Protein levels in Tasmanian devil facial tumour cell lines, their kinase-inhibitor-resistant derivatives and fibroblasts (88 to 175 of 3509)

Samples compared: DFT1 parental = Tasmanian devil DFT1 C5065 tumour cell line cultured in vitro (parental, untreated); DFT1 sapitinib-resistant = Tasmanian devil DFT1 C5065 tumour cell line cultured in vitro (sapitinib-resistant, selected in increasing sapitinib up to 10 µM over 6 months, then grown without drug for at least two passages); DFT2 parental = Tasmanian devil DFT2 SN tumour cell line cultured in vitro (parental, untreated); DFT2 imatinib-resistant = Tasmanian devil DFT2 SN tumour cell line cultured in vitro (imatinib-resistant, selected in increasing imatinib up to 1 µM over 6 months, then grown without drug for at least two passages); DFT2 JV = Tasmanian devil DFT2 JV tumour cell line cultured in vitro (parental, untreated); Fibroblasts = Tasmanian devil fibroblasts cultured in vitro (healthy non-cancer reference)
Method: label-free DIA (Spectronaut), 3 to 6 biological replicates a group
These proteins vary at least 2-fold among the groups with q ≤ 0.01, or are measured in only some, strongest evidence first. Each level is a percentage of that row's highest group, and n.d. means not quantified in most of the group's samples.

gene	protein_name	DFT1 parental	DFT1 sapitinib-resistant	DFT2 parental	DFT2 imatinib-resistant	DFT2 JV	Fibroblasts
LPP	LIM domain containing preferred translocation partner in lipoma	8	9	47	36	37	100
LOC100920900	Sushi domain-containing protein	10	8	10	10	14	100
ALDH2	Aldehyde dehydrogenase domain-containing protein	100	74	36	16	27	4
DPYSL3	Amidohydrolase-related domain-containing protein	8	9	55	100	44	22
LOC100913560	Polyadenylate-binding protein	66	100	12	5	n.d.	n.d.
PDLIM7	PDZ and LIM domain 7	9	10	35	32	20	100
MOGS	Mannosyl-oligosaccharide glucosidase	10	10	27	12	24	100
EMILIN1	Elastin microfibril interfacer 1	6	6	5	4	5	100
COL6A1	Collagen type VI alpha 1 chain	3	3	41	29	74	100
TINAGL1	Peptidase C1A papain C-terminal domain-containing protein	84	43	64	74	100	3
TKTL1	Transketolase signature 1 domain-containing protein	70	52	100	64	70	10
PDLIM2	PDZ and LIM domain 2	26	37	n.d.	n.d.	3	100
DIPK2A	Divergent protein kinase domain 2A	11	11	79	100	62	22
ME3	Malic enzyme	100	57	7	14	9	4
FABP5	Fatty acid binding protein 5	100	52	2	2	2	24
CAVIN3	Caveolae associated protein 3	18	12	3	n.d.	5	100
PALS2	Protein associated with LIN7 2, MAGUK p55 family member	100	70	10	13	11	18
FHL3	Four and a half LIM domains 3	6	8	14	14	12	100
PLS1	Plastin 1	6	8	21	20	17	100
COL15A1	Collagen type XV alpha 1 chain	11	9	62	84	100	59
CPT1A	carnitine O-palmitoyltransferase	14	17	15	9	14	100
LOC100930436	Alpha-aspartyl dipeptidase	10	11	46	35	49	100
LAMP2	Lysosomal associated membrane protein 2	100	89	17	17	17	14
EHD1	EH domain containing 1	11	11	48	33	52	100
ZEB2	Zinc finger E-box binding homeobox 2	66	70	100	74	81	11
PTGFRN	Prostaglandin F2 receptor inhibitor	24	21	9	9	12	100
THEM6	Thioesterase superfamily member 6	54	100	8	10	9	8
ABCC1	ABC-type glutathione-S-conjugate transporter	12	9	15	18	14	100
PLXDC2	Plexin domain containing 2	n.d.	n.d.	7	2	6	100
A0A7N4PI92	L1 transposable element RRM domain-containing protein	9	15	68	100	88	91
HID1	HID1 domain containing	100	95	10	10	7	7
CMTM5	MARVEL domain-containing protein	n.d.	3	100	75	83	n.d.
IDH2	Isocitrate dehydrogenase	100	65	17	18	16	12
PTGR3	Prostaglandin reductase 3	n.d.	8	100	73	72	95
FLNA	Calponin-homology (CH) domain-containing protein	8	9	21	18	19	100
APP	Amyloid-beta A4 protein	9	10	34	100	28	8
PANX1	Pannexin	13	10	38	100	62	26
MAPRE3	Microtubule associated protein RP/EB family member 3	83	100	27	21	22	10
PITPNA	Phosphatidylinositol transfer protein alpha	93	100	15	14	16	21
LOC100934670	Gasdermin-A	6	11	48	39	34	100
PDGFRA	Platelet-derived growth factor receptor alpha	10	9	47	100	51	6
CD81	CD81 molecule	5	4	11	8	24	100
A0A7N4V5J8	MARVEL domain-containing protein	8	7	6	2	39	100
BASP1	Brain abundant membrane attached signal protein 1	21	78	8	4	11	100
TANC1	Tetratricopeptide repeat, ankyrin repeat and coiled-coil containing 1	73	100	11	11	11	62
RAB32	Ras-related protein Rab	28	31	83	75	100	10
G3VY31	Chloride intracellular channel protein	19	39	2	1	4	100
PLS3	Plastin 3	8	11	23	22	18	100
METTL13	Methyltransferase 13, eEF1A lysine and N-terminal methyltransferase	13	15	19	24	19	100
ACAD10	Acyl-CoA dehydrogenase family member 10	97	100	22	24	29	13
BLVRA	Biliverdin reductase A	6	10	48	34	94	100
PIR	Pirin	<1	<1	<1	n.d.	3	100
MYH9	Myosin heavy chain 9	12	12	27	26	20	100
CLU	Clusterin	<1	2	4	7	8	100
MYO5A	Myosin VA	19	21	12	18	14	100
ILVBL	2-hydroxyacyl-CoA lyase 2	14	13	100	80	93	13
LOC100928760	ribose-phosphate diphosphokinase	80	100	19	17	18	20
A0A7N4UZ40	GB1/RHD3-type G domain-containing protein	9	11	100	43	94	5
PBXIP1	PBX homeobox interacting protein 1	19	27	10	8	9	100
RNASEL	Ribonuclease L	12	12	18	20	19	100
FAAH	fatty acid amide hydrolase	66	100	13	15	8	n.d.
NQO1	NAD(P)H quinone dehydrogenase 1	23	30	92	38	100	7
LOC100920562	Tubulin alpha chain	14	15	12	16	5	100
ENPP1	SMB domain-containing protein	45	29	100	68	96	6
PLBD2	Phospholipase B-like	88	100	24	19	34	19
TNS1	Tensin 1	9	8	18	13	20	100
LOC100930545	Caspase 6	21	16	89	100	75	12
MICAL1	F-actin monooxygenase	93	100	16	15	20	17
TTYH3	Protein tweety homolog	15	13	61	100	85	14
SLC4A2	Anion exchange protein	9	8	100	67	67	65
CADM1	Cell adhesion molecule 1	100	66	89	56	83	9
NMRAL1	NmrA-like domain-containing protein	19	12	68	100	61	13
ARSA	Arylsulfatase A	100	82	23	15	17	5
RBM41	RRM domain-containing protein	95	100	18	14	17	12
LOC100919594	NACHT domain-containing protein	90	100	7	7	7	14
CLIC4	Chloride intracellular channel protein	17	15	100	82	95	35
PDLIM5	PDZ and LIM domain 5	8	17	37	27	30	100
SH3PXD2A	SH3 and PX domains 2A	22	20	100	69	86	17
PPOX	Protoporphyrinogen oxidase	100	78	16	18	21	34
A0A7N4NGZ0	BMERB domain-containing protein	100	93	19	11	18	17
GALC	Galactocerebrosidase	100	97	25	13	22	38
CD200	CD200 molecule	18	13	81	75	100	14
MAP4	Microtubule-associated protein	15	15	100	77	89	51
NIT1	Nitrilase 1	24	24	17	12	14	100
ELMO2	ELMO domain-containing protein	100	100	73	66	60	15
LOC100921663	selenide, water dikinase	100	98	26	13	24	4
A0A7N4NQZ7	Thioredoxin-like fold domain-containing protein	15	11	89	82	57	100
NOTCH1	Neurogenic locus notch homolog protein 1	12	9	33	51	40	100